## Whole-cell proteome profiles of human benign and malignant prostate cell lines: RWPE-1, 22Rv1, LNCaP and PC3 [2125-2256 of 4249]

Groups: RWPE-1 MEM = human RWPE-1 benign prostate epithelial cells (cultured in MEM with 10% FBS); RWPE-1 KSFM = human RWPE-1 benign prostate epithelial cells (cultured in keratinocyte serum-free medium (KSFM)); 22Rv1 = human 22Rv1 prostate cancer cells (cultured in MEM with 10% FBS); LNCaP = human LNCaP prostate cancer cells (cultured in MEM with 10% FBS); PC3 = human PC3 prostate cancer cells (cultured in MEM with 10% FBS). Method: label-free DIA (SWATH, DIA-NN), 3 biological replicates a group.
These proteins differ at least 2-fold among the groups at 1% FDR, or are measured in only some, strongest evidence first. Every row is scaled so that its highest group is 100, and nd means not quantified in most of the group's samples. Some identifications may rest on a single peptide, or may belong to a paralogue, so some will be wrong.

{"Gene name": "NAPRT", "Protein": "Nicotinate phosphoribosyltransferase", "RWPE-1 MEM": 83, "RWPE-1 KSFM": 100, "22Rv1": 53, "LNCaP": 41, "PC3": "nd"}
{"Gene name": "TMEM101", "Protein": "Transmembrane protein 101", "RWPE-1 MEM": 48, "RWPE-1 KSFM": 46, "22Rv1": 41, "LNCaP": 27, "PC3": 100}
{"Gene name": "PNPO", "Protein": "Pyridoxine-5'-phosphate oxidase", "RWPE-1 MEM": 41, "RWPE-1 KSFM": 51, "22Rv1": 54, "LNCaP": 100, "PC3": 49}
{"Gene name": "CCAR2", "Protein": "Cell cycle and apoptosis regulator protein 2", "RWPE-1 MEM": 51, "RWPE-1 KSFM": 47, "22Rv1": 100, "LNCaP": 88, "PC3": 59}
{"Gene name": "KDM8", "Protein": "Bifunctional peptidase and arginyl-hydroxylase JMJD5", "RWPE-1 MEM": 66, "RWPE-1 KSFM": 100, "22Rv1": 24, "LNCaP": 74, "PC3": 31}
{"Gene name": "ESYT1", "Protein": "Extended synaptotagmin-1", "RWPE-1 MEM": 45, "RWPE-1 KSFM": 49, "22Rv1": 72, "LNCaP": 47, "PC3": 100}
{"Gene name": "PACSIN3", "Protein": "Protein kinase C and casein kinase substrate in neurons protein 3", "RWPE-1 MEM": 93, "RWPE-1 KSFM": 100, "22Rv1": 41, "LNCaP": 39, "PC3": 59}
{"Gene name": "DEPTOR", "Protein": "DEP domain-containing mTOR-interacting protein", "RWPE-1 MEM": "nd", "RWPE-1 KSFM": 31, "22Rv1": 100, "LNCaP": 28, "PC3": "nd"}
{"Gene name": "ACOT13", "Protein": "Acyl-coenzyme A thioesterase 13", "RWPE-1 MEM": 38, "RWPE-1 KSFM": 57, "22Rv1": 68, "LNCaP": 100, "PC3": 65}
{"Gene name": "MSANTD2", "Protein": "Myb/SANT-like DNA-binding domain-containing protein 2", "RWPE-1 MEM": 18, "RWPE-1 KSFM": "nd", "22Rv1": 33, "LNCaP": 22, "PC3": 100}
{"Gene name": "MRM3", "Protein": "rRNA methyltransferase 3, mitochondrial", "RWPE-1 MEM": 83, "RWPE-1 KSFM": 89, "22Rv1": 54, "LNCaP": 100, "PC3": 39}
{"Gene name": "PHB2", "Protein": "Prohibitin-2", "RWPE-1 MEM": 64, "RWPE-1 KSFM": 74, "22Rv1": 80, "LNCaP": 100, "PC3": 40}
{"Gene name": "GTF2I", "Protein": "General transcription factor II-I", "RWPE-1 MEM": 52, "RWPE-1 KSFM": 57, "22Rv1": 100, "LNCaP": 46, "PC3": 54}
{"Gene name": "GDE1", "Protein": "Glycerophosphodiester phosphodiesterase 1", "RWPE-1 MEM": 100, "RWPE-1 KSFM": 53, "22Rv1": 31, "LNCaP": 81, "PC3": 64}
{"Gene name": "LARP7", "Protein": "La-related protein 7", "RWPE-1 MEM": 89, "RWPE-1 KSFM": 100, "22Rv1": 80, "LNCaP": 85, "PC3": 42}
{"Gene name": "ENO3", "Protein": "Beta-enolase", "RWPE-1 MEM": 82, "RWPE-1 KSFM": 100, "22Rv1": 33, "LNCaP": 42, "PC3": 82}
{"Gene name": "TATDN3", "Protein": "Deoxyribonuclease TATDN3", "RWPE-1 MEM": 31, "RWPE-1 KSFM": 43, "22Rv1": 100, "LNCaP": 44, "PC3": 36}
{"Gene name": "AARS2", "Protein": "Alanine--tRNA ligase, mitochondrial", "RWPE-1 MEM": 67, "RWPE-1 KSFM": 77, "22Rv1": 79, "LNCaP": 41, "PC3": 100}
{"Gene name": "SH2D3A", "Protein": "SH2 domain-containing protein 3A", "RWPE-1 MEM": 100, "RWPE-1 KSFM": 75, "22Rv1": "nd", "LNCaP": "nd", "PC3": 28}
{"Gene name": "MRPS12", "Protein": "Small ribosomal subunit protein uS12m", "RWPE-1 MEM": 27, "RWPE-1 KSFM": 49, "22Rv1": 62, "LNCaP": 100, "PC3": 52}
{"Gene name": "DNAJC19", "Protein": "Mitochondrial import inner membrane translocase subunit TIM14", "RWPE-1 MEM": 48, "RWPE-1 KSFM": 64, "22Rv1": 71, "LNCaP": 100, "PC3": 30}
{"Gene name": "POMGNT1", "Protein": "Protein O-linked-mannose beta-1,2-N-acetylglucosaminyltransferase 1", "RWPE-1 MEM": 34, "RWPE-1 KSFM": 31, "22Rv1": 76, "LNCaP": 100, "PC3": 84}
{"Gene name": "MRPS18A", "Protein": "Large ribosomal subunit protein mL66", "RWPE-1 MEM": 46, "RWPE-1 KSFM": 67, "22Rv1": 91, "LNCaP": 100, "PC3": 40}
{"Gene name": "TMEM192", "Protein": "Transmembrane protein 192", "RWPE-1 MEM": 57, "RWPE-1 KSFM": 75, "22Rv1": 100, "LNCaP": 97, "PC3": 37}
{"Gene name": "TRIP13", "Protein": "Pachytene checkpoint protein 2 homolog", "RWPE-1 MEM": 42, "RWPE-1 KSFM": 73, "22Rv1": 100, "LNCaP": 50, "PC3": 85}
{"Gene name": "PHF3", "Protein": "PHD finger protein 3", "RWPE-1 MEM": 100, "RWPE-1 KSFM": 100, "22Rv1": 79, "LNCaP": 32, "PC3": 69}
{"Gene name": "VPS33A", "Protein": "Vacuolar protein sorting-associated protein 33A", "RWPE-1 MEM": 50, "RWPE-1 KSFM": 42, "22Rv1": 52, "LNCaP": 40, "PC3": 100}
{"Gene name": "KAT2A", "Protein": "Histone acetyltransferase KAT2A", "RWPE-1 MEM": 21, "RWPE-1 KSFM": 35, "22Rv1": 48, "LNCaP": 100, "PC3": "nd"}
{"Gene name": "SRD5A3", "Protein": "Polyprenal reductase", "RWPE-1 MEM": 27, "RWPE-1 KSFM": 31, "22Rv1": 53, "LNCaP": 78, "PC3": 100}
{"Gene name": "RAB11FIP1", "Protein": "Rab11 family-interacting protein 1", "RWPE-1 MEM": 100, "RWPE-1 KSFM": 29, "22Rv1": 78, "LNCaP": 56, "PC3": 61}
{"Gene name": "STAG1", "Protein": "Cohesin subunit SA-1", "RWPE-1 MEM": 88, "RWPE-1 KSFM": 100, "22Rv1": 70, "LNCaP": 34, "PC3": 31}
{"Gene name": "OTUD4", "Protein": "OTU domain-containing protein 4", "RWPE-1 MEM": 100, "RWPE-1 KSFM": 95, "22Rv1": 35, "LNCaP": 44, "PC3": 83}
{"Gene name": "DGLUCY", "Protein": "D-glutamate cyclase, mitochondrial", "RWPE-1 MEM": 35, "RWPE-1 KSFM": 41, "22Rv1": "nd", "LNCaP": 100, "PC3": "nd"}
{"Gene name": "RPF2", "Protein": "Ribosome production factor 2 homolog", "RWPE-1 MEM": 83, "RWPE-1 KSFM": 95, "22Rv1": 37, "LNCaP": 100, "PC3": 34}
{"Gene name": "PRSS8", "Protein": "Prostasin", "RWPE-1 MEM": 100, "RWPE-1 KSFM": 42, "22Rv1": 31, "LNCaP": 70, "PC3": 44}
{"Gene name": "PTTG1IP", "Protein": "Pituitary tumor-transforming gene 1 protein-interacting protein", "RWPE-1 MEM": 100, "RWPE-1 KSFM": 46, "22Rv1": 45, "LNCaP": 27, "PC3": 92}
{"Gene name": "PTS", "Protein": "6-pyruvoyl tetrahydrobiopterin synthase", "RWPE-1 MEM": 30, "RWPE-1 KSFM": 48, "22Rv1": 53, "LNCaP": 100, "PC3": 81}
{"Gene name": "PLPP6", "Protein": "Polyisoprenoid diphosphate/phosphate phosphohydrolase PLPP6", "RWPE-1 MEM": 24, "RWPE-1 KSFM": "nd", "22Rv1": 58, "LNCaP": 100, "PC3": 40}
{"Gene name": "CANX", "Protein": "Calnexin", "RWPE-1 MEM": 77, "RWPE-1 KSFM": 100, "22Rv1": 67, "LNCaP": 40, "PC3": 46}
{"Gene name": "NUTF2", "Protein": "Nuclear transport factor 2", "RWPE-1 MEM": 69, "RWPE-1 KSFM": 76, "22Rv1": 75, "LNCaP": 100, "PC3": 44}
{"Gene name": "ACP2", "Protein": "Lysosomal acid phosphatase", "RWPE-1 MEM": 71, "RWPE-1 KSFM": 52, "22Rv1": 35, "LNCaP": 100, "PC3": 63}
{"Gene name": "GM2A", "Protein": "Ganglioside GM2 activator", "RWPE-1 MEM": 88, "RWPE-1 KSFM": 69, "22Rv1": 36, "LNCaP": 100, "PC3": 71}
{"Gene name": "SRRM2", "Protein": "Serine/arginine repetitive matrix protein 2", "RWPE-1 MEM": 100, "RWPE-1 KSFM": 98, "22Rv1": 62, "LNCaP": 72, "PC3": 44}
{"Gene name": "SULF2", "Protein": "Extracellular sulfatase Sulf-2", "RWPE-1 MEM": 31, "RWPE-1 KSFM": 100, "22Rv1": "nd", "LNCaP": "nd", "PC3": 86}
{"Gene name": "GNAI3", "Protein": "Guanine nucleotide-binding protein G(i) subunit alpha-3", "RWPE-1 MEM": 100, "RWPE-1 KSFM": 75, "22Rv1": 63, "LNCaP": 38, "PC3": 35}
{"Gene name": "WIPI2", "Protein": "WD repeat domain phosphoinositide-interacting protein 2", "RWPE-1 MEM": 34, "RWPE-1 KSFM": 31, "22Rv1": 53, "LNCaP": 42, "PC3": 100}
{"Gene name": "RACGAP1", "Protein": "Rac GTPase-activating protein 1", "RWPE-1 MEM": 50, "RWPE-1 KSFM": 80, "22Rv1": 87, "LNCaP": 32, "PC3": 100}
{"Gene name": "AK2", "Protein": "Adenylate kinase 2, mitochondrial", "RWPE-1 MEM": 74, "RWPE-1 KSFM": 87, "22Rv1": 58, "LNCaP": 100, "PC3": 41}
{"Gene name": "GLA", "Protein": "Alpha-galactosidase A", "RWPE-1 MEM": 38, "RWPE-1 KSFM": 39, "22Rv1": 64, "LNCaP": 100, "PC3": 33}
{"Gene name": "CLIP1", "Protein": "CAP-Gly domain-containing linker protein 1", "RWPE-1 MEM": 84, "RWPE-1 KSFM": 57, "22Rv1": 100, "LNCaP": 42, "PC3": 87}
{"Gene name": "NQO2", "Protein": "Ribosyldihydronicotinamide dehydrogenase [quinone]", "RWPE-1 MEM": 85, "RWPE-1 KSFM": 94, "22Rv1": 100, "LNCaP": 45, "PC3": 43}
{"Gene name": "PARP14", "Protein": "Protein mono-ADP-ribosyltransferase PARP14", "RWPE-1 MEM": 63, "RWPE-1 KSFM": 36, "22Rv1": 30, "LNCaP": "nd", "PC3": 100}
{"Gene name": "GEMIN5", "Protein": "Gem-associated protein 5", "RWPE-1 MEM": 67, "RWPE-1 KSFM": 100, "22Rv1": 70, "LNCaP": 42, "PC3": 51}
{"Gene name": "TRMT6", "Protein": "tRNA (adenine(58)-N(1))-methyltransferase non-catalytic subunit TRM6", "RWPE-1 MEM": 86, "RWPE-1 KSFM": 100, "22Rv1": 58, "LNCaP": 43, "PC3": 58}
{"Gene name": "LAMB2", "Protein": "Laminin subunit beta-2", "RWPE-1 MEM": 14, "RWPE-1 KSFM": 33, "22Rv1": 25, "LNCaP": 47, "PC3": 100}
{"Gene name": "TM9SF3", "Protein": "Transmembrane 9 superfamily member 3", "RWPE-1 MEM": 100, "RWPE-1 KSFM": 100, "22Rv1": 81, "LNCaP": 97, "PC3": 41}
{"Gene name": "RAB3GAP2", "Protein": "Rab3 GTPase-activating protein non-catalytic subunit", "RWPE-1 MEM": 93, "RWPE-1 KSFM": 100, "22Rv1": 46, "LNCaP": 42, "PC3": 80}
{"Gene name": "RBMXL1", "Protein": "RNA binding motif protein, X-linked-like-1", "RWPE-1 MEM": 98, "RWPE-1 KSFM": 100, "22Rv1": 36, "LNCaP": 64, "PC3": 32}
{"Gene name": "ZC3H18", "Protein": "Zinc finger CCCH domain-containing protein 18", "RWPE-1 MEM": 100, "RWPE-1 KSFM": 91, "22Rv1": 89, "LNCaP": 43, "PC3": 35}
{"Gene name": "FLOT2", "Protein": "Flotillin-2", "RWPE-1 MEM": 30, "RWPE-1 KSFM": 35, "22Rv1": 100, "LNCaP": 65, "PC3": 43}
{"Gene name": "VRK3", "Protein": "Serine/threonine-protein kinase VRK3", "RWPE-1 MEM": 34, "RWPE-1 KSFM": 28, "22Rv1": 100, "LNCaP": 25, "PC3": 86}
{"Gene name": "MTMR9", "Protein": "Myotubularin-related protein 9", "RWPE-1 MEM": 38, "RWPE-1 KSFM": 40, "22Rv1": 53, "LNCaP": 100, "PC3": 47}
{"Gene name": "CYB5R2", "Protein": "NADH-cytochrome b5 reductase 2", "RWPE-1 MEM": 84, "RWPE-1 KSFM": 100, "22Rv1": 28, "LNCaP": 41, "PC3": "nd"}
{"Gene name": "MRPS34", "Protein": "Small ribosomal subunit protein mS34", "RWPE-1 MEM": 67, "RWPE-1 KSFM": 82, "22Rv1": 97, "LNCaP": 100, "PC3": 44}
{"Gene name": "ABHD5", "Protein": "1-acylglycerol-3-phosphate O-acyltransferase ABHD5", "RWPE-1 MEM": 25, "RWPE-1 KSFM": 29, "22Rv1": 56, "LNCaP": 100, "PC3": 49}
{"Gene name": "DSCC1", "Protein": "Sister chromatid cohesion protein DCC1", "RWPE-1 MEM": 33, "RWPE-1 KSFM": 40, "22Rv1": 100, "LNCaP": 87, "PC3": 45}
{"Gene name": "DDX31", "Protein": "ATP-dependent DNA helicase DDX31", "RWPE-1 MEM": 83, "RWPE-1 KSFM": 100, "22Rv1": 46, "LNCaP": 73, "PC3": 32}
{"Gene name": "SLC35B4", "Protein": "Nucleotide sugar transporter SLC35B4", "RWPE-1 MEM": 30, "RWPE-1 KSFM": 38, "22Rv1": 38, "LNCaP": 77, "PC3": 100}
{"Gene name": "IPO11", "Protein": "Importin-11", "RWPE-1 MEM": 75, "RWPE-1 KSFM": 100, "22Rv1": 46, "LNCaP": 80, "PC3": 38}
{"Gene name": "TSN", "Protein": "Translin", "RWPE-1 MEM": 94, "RWPE-1 KSFM": 100, "22Rv1": 44, "LNCaP": 74, "PC3": 81}
{"Gene name": "DNAJB12", "Protein": "DnaJ homolog subfamily B member 12", "RWPE-1 MEM": 100, "RWPE-1 KSFM": 70, "22Rv1": 40, "LNCaP": 65, "PC3": 49}
{"Gene name": "SLC2A1", "Protein": "Solute carrier family 2, facilitated glucose transporter member 1", "RWPE-1 MEM": 45, "RWPE-1 KSFM": 79, "22Rv1": 49, "LNCaP": 100, "PC3": 66}
{"Gene name": "HNRNPL", "Protein": "Heterogeneous nuclear ribonucleoprotein L", "RWPE-1 MEM": 85, "RWPE-1 KSFM": 100, "22Rv1": 45, "LNCaP": 51, "PC3": 42}
{"Gene name": "TPD52L1", "Protein": "Tumor protein D53", "RWPE-1 MEM": 70, "RWPE-1 KSFM": 49, "22Rv1": 37, "LNCaP": 100, "PC3": 32}
{"Gene name": "REXO2", "Protein": "Oligoribonuclease, mitochondrial", "RWPE-1 MEM": 45, "RWPE-1 KSFM": 59, "22Rv1": 38, "LNCaP": 72, "PC3": 100}
{"Gene name": "RUSF1", "Protein": "RUS family member 1", "RWPE-1 MEM": 37, "RWPE-1 KSFM": 44, "22Rv1": 80, "LNCaP": 64, "PC3": 100}
{"Gene name": "AP5Z1", "Protein": "AP-5 complex subunit zeta-1", "RWPE-1 MEM": 45, "RWPE-1 KSFM": 34, "22Rv1": 45, "LNCaP": 25, "PC3": 100}
{"Gene name": "HSDL1", "Protein": "Inactive hydroxysteroid dehydrogenase-like protein 1", "RWPE-1 MEM": 51, "RWPE-1 KSFM": 45, "22Rv1": 95, "LNCaP": 100, "PC3": 94}
{"Gene name": "TUT7", "Protein": "Terminal uridylyltransferase 7", "RWPE-1 MEM": 100, "RWPE-1 KSFM": 82, "22Rv1": 33, "LNCaP": 50, "PC3": 28}
{"Gene name": "FKBP14", "Protein": "Peptidyl-prolyl cis-trans isomerase FKBP14", "RWPE-1 MEM": 33, "RWPE-1 KSFM": 33, "22Rv1": "nd", "LNCaP": 32, "PC3": 100}
{"Gene name": "STBD1", "Protein": "Starch-binding domain-containing protein 1", "RWPE-1 MEM": 54, "RWPE-1 KSFM": 30, "22Rv1": 64, "LNCaP": 38, "PC3": 100}
{"Gene name": "PRKAR2A", "Protein": "cAMP-dependent protein kinase type II-alpha regulatory subunit", "RWPE-1 MEM": 46, "RWPE-1 KSFM": 47, "22Rv1": 100, "LNCaP": 91, "PC3": 75}
{"Gene name": "ZCCHC8", "Protein": "Zinc finger CCHC domain-containing protein 8", "RWPE-1 MEM": 95, "RWPE-1 KSFM": 100, "22Rv1": 88, "LNCaP": 65, "PC3": 39}
{"Gene name": "FUBP3", "Protein": "Far upstream element-binding protein 3", "RWPE-1 MEM": 100, "RWPE-1 KSFM": 95, "22Rv1": 57, "LNCaP": 46, "PC3": 46}
{"Gene name": "SH3BP4", "Protein": "SH3 domain-binding protein 4", "RWPE-1 MEM": 98, "RWPE-1 KSFM": 100, "22Rv1": 36, "LNCaP": 33, "PC3": 39}
{"Gene name": "VAPB", "Protein": "Vesicle-associated membrane protein-associated protein B/C", "RWPE-1 MEM": 91, "RWPE-1 KSFM": 100, "22Rv1": 48, "LNCaP": 51, "PC3": 59}
{"Gene name": "ACADM", "Protein": "Medium-chain specific acyl-CoA dehydrogenase, mitochondrial", "RWPE-1 MEM": 69, "RWPE-1 KSFM": 76, "22Rv1": 97, "LNCaP": 100, "PC3": 43}
{"Gene name": "CDC40", "Protein": "Pre-mRNA-processing factor 17", "RWPE-1 MEM": 71, "RWPE-1 KSFM": 83, "22Rv1": 100, "LNCaP": 65, "PC3": 36}
{"Gene name": "SYNE2", "Protein": "Nesprin-2", "RWPE-1 MEM": 82, "RWPE-1 KSFM": 100, "22Rv1": 39, "LNCaP": 56, "PC3": 61}
{"Gene name": "ALDOC", "Protein": "Fructose-bisphosphate aldolase C", "RWPE-1 MEM": 62, "RWPE-1 KSFM": 65, "22Rv1": 43, "LNCaP": 100, "PC3": 47}
{"Gene name": "PTMS", "Protein": "Parathymosin", "RWPE-1 MEM": 63, "RWPE-1 KSFM": 64, "22Rv1": 86, "LNCaP": 100, "PC3": 35}
{"Gene name": "DYNLT1", "Protein": "Dynein light chain Tctex-type 1", "RWPE-1 MEM": 72, "RWPE-1 KSFM": 100, "22Rv1": 61, "LNCaP": 42, "PC3": 34}
{"Gene name": "LMF2", "Protein": "Lipase maturation factor 2", "RWPE-1 MEM": 39, "RWPE-1 KSFM": 36, "22Rv1": 75, "LNCaP": 47, "PC3": 100}
{"Gene name": "SYTL1", "Protein": "Synaptotagmin-like protein 1", "RWPE-1 MEM": 26, "RWPE-1 KSFM": 24, "22Rv1": 37, "LNCaP": 50, "PC3": 100}
{"Gene name": "SDE2", "Protein": "Splicing regulator SDE2", "RWPE-1 MEM": 100, "RWPE-1 KSFM": 96, "22Rv1": 44, "LNCaP": 49, "PC3": 33}
{"Gene name": "ITGAV", "Protein": "Integrin alpha-V", "RWPE-1 MEM": 81, "RWPE-1 KSFM": 44, "22Rv1": 83, "LNCaP": 100, "PC3": 44}
{"Gene name": "AP2M1", "Protein": "AP-2 complex subunit mu", "RWPE-1 MEM": 61, "RWPE-1 KSFM": 61, "22Rv1": 45, "LNCaP": 50, "PC3": 100}
{"Gene name": "TRIO", "Protein": "Triple functional domain protein", "RWPE-1 MEM": 42, "RWPE-1 KSFM": 35, "22Rv1": 28, "LNCaP": 47, "PC3": 100}
{"Gene name": "CHMP2B", "Protein": "Charged multivesicular body protein 2b", "RWPE-1 MEM": 48, "RWPE-1 KSFM": 37, "22Rv1": 57, "LNCaP": 43, "PC3": 100}
{"Gene name": "UBE3B", "Protein": "Ubiquitin-protein ligase E3B", "RWPE-1 MEM": 38, "RWPE-1 KSFM": 42, "22Rv1": 81, "LNCaP": 37, "PC3": 100}
{"Gene name": "TTC12", "Protein": "Tetratricopeptide repeat protein 12", "RWPE-1 MEM": 25, "RWPE-1 KSFM": 31, "22Rv1": 50, "LNCaP": 100, "PC3": 65}
{"Gene name": "UGGT1", "Protein": "UDP-glucose:glycoprotein glucosyltransferase 1", "RWPE-1 MEM": 63, "RWPE-1 KSFM": 66, "22Rv1": 42, "LNCaP": 84, "PC3": 100}
{"Gene name": "HMOX2", "Protein": "Heme oxygenase 2", "RWPE-1 MEM": 93, "RWPE-1 KSFM": 100, "22Rv1": 45, "LNCaP": 52, "PC3": 47}
{"Gene name": "TNFAIP2", "Protein": "Tumor necrosis factor alpha-induced protein 2", "RWPE-1 MEM": 100, "RWPE-1 KSFM": "nd", "22Rv1": 30, "LNCaP": "nd", "PC3": 39}
{"Gene name": "SSBP1", "Protein": "Single-stranded DNA-binding protein, mitochondrial", "RWPE-1 MEM": 45, "RWPE-1 KSFM": 53, "22Rv1": 100, "LNCaP": 73, "PC3": 47}
{"Gene name": "KDM2A", "Protein": "Lysine-specific demethylase 2A", "RWPE-1 MEM": 100, "RWPE-1 KSFM": 94, "22Rv1": 48, "LNCaP": 35, "PC3": 68}
{"Gene name": "TMEM65", "Protein": "Transmembrane protein 65", "RWPE-1 MEM": 33, "RWPE-1 KSFM": 44, "22Rv1": 100, "LNCaP": 53, "PC3": 52}
{"Gene name": "PIP5K1A", "Protein": "Phosphatidylinositol 4-phosphate 5-kinase type-1 alpha", "RWPE-1 MEM": 57, "RWPE-1 KSFM": 56, "22Rv1": 100, "LNCaP": 38, "PC3": 38}
{"Gene name": "RFC3", "Protein": "Replication factor C subunit 3", "RWPE-1 MEM": 72, "RWPE-1 KSFM": 82, "22Rv1": 100, "LNCaP": 74, "PC3": 43}
{"Gene name": "MTA3", "Protein": "Metastasis-associated protein MTA3", "RWPE-1 MEM": 100, "RWPE-1 KSFM": 97, "22Rv1": 37, "LNCaP": 44, "PC3": 43}
{"Gene name": "RAD23B", "Protein": "UV excision repair protein RAD23 homolog B", "RWPE-1 MEM": 91, "RWPE-1 KSFM": 100, "22Rv1": 56, "LNCaP": 84, "PC3": 44}
{"Gene name": "GALNT12", "Protein": "Polypeptide N-acetylgalactosaminyltransferase 12", "RWPE-1 MEM": 83, "RWPE-1 KSFM": 87, "22Rv1": 25, "LNCaP": 66, "PC3": 100}
{"Gene name": "ATP5F1D", "Protein": "ATP synthase F(1) complex subunit delta, mitochondrial", "RWPE-1 MEM": 53, "RWPE-1 KSFM": 63, "22Rv1": 67, "LNCaP": 100, "PC3": 35}
{"Gene name": "NPM1", "Protein": "Nucleophosmin", "RWPE-1 MEM": 85, "RWPE-1 KSFM": 100, "22Rv1": 40, "LNCaP": 64, "PC3": 42}
{"Gene name": "SERPINH1", "Protein": "Serpin H1", "RWPE-1 MEM": 100, "RWPE-1 KSFM": 86, "22Rv1": 38, "LNCaP": 13, "PC3": 81}
{"Gene name": "UQCC2", "Protein": "Ubiquinol-cytochrome c reductase complex assembly factor 2", "RWPE-1 MEM": 81, "RWPE-1 KSFM": 100, "22Rv1": 63, "LNCaP": 32, "PC3": 52}
{"Gene name": "MTHFD2", "Protein": "Bifunctional methylenetetrahydrofolate dehydrogenase/cyclohydrolase, mitochondrial", "RWPE-1 MEM": 50, "RWPE-1 KSFM": 41, "22Rv1": 66, "LNCaP": 100, "PC3": 41}
{"Gene name": "PIK3CA", "Protein": "Phosphatidylinositol 4,5-bisphosphate 3-kinase catalytic subunit alpha isoform", "RWPE-1 MEM": 86, "RWPE-1 KSFM": 95, "22Rv1": 57, "LNCaP": 33, "PC3": 100}
{"Gene name": "TMEM109", "Protein": "Voltage-gated monoatomic cation channel TMEM109", "RWPE-1 MEM": 40, "RWPE-1 KSFM": 40, "22Rv1": 69, "LNCaP": 100, "PC3": 81}
{"Gene name": "IRF2BP2", "Protein": "Interferon regulatory factor 2-binding protein 2", "RWPE-1 MEM": 100, "RWPE-1 KSFM": 48, "22Rv1": 85, "LNCaP": 37, "PC3": 51}
{"Gene name": "SLC29A3", "Protein": "Equilibrative nucleoside transporter 3", "RWPE-1 MEM": 100, "RWPE-1 KSFM": 61, "22Rv1": 25, "LNCaP": 82, "PC3": 32}
{"Gene name": "HACL1", "Protein": "2-hydroxyacyl-CoA lyase 1", "RWPE-1 MEM": 43, "RWPE-1 KSFM": 49, "22Rv1": 100, "LNCaP": 61, "PC3": 61}
{"Gene name": "ACTR5", "Protein": "Actin-related protein 5", "RWPE-1 MEM": 99, "RWPE-1 KSFM": 100, "22Rv1": 36, "LNCaP": 53, "PC3": 55}
{"Gene name": "DAZAP1", "Protein": "DAZ-associated protein 1", "RWPE-1 MEM": 79, "RWPE-1 KSFM": 78, "22Rv1": 100, "LNCaP": 86, "PC3": 42}
{"Gene name": "WDR77", "Protein": "Methylosome protein WDR77", "RWPE-1 MEM": 72, "RWPE-1 KSFM": 100, "22Rv1": 53, "LNCaP": 67, "PC3": 45}
{"Gene name": "SLC7A11", "Protein": "Cystine/glutamate transporter", "RWPE-1 MEM": 18, "RWPE-1 KSFM": 20, "22Rv1": 47, "LNCaP": 100, "PC3": 36}
{"Gene name": "MRPL20", "Protein": "Large ribosomal subunit protein bL20m", "RWPE-1 MEM": 62, "RWPE-1 KSFM": 72, "22Rv1": 82, "LNCaP": 100, "PC3": 46}
{"Gene name": "GAR1", "Protein": "H/ACA ribonucleoprotein complex subunit 1", "RWPE-1 MEM": 71, "RWPE-1 KSFM": 100, "22Rv1": 39, "LNCaP": 65, "PC3": 36}
{"Gene name": "DNM3", "Protein": "Dynamin-3", "RWPE-1 MEM": 58, "RWPE-1 KSFM": 56, "22Rv1": 53, "LNCaP": 43, "PC3": 100}
{"Gene name": "TEAD3", "Protein": "Transcriptional enhancer factor TEF-5", "RWPE-1 MEM": 100, "RWPE-1 KSFM": 84, "22Rv1": 33, "LNCaP": "nd", "PC3": 26}
{"Gene name": "SURF6", "Protein": "Surfeit locus protein 6", "RWPE-1 MEM": 100, "RWPE-1 KSFM": 93, "22Rv1": 49, "LNCaP": 98, "PC3": 39}
{"Gene name": "HIBADH", "Protein": "3-hydroxyisobutyrate dehydrogenase, mitochondrial", "RWPE-1 MEM": 39, "RWPE-1 KSFM": 42, "22Rv1": 100, "LNCaP": 83, "PC3": 80}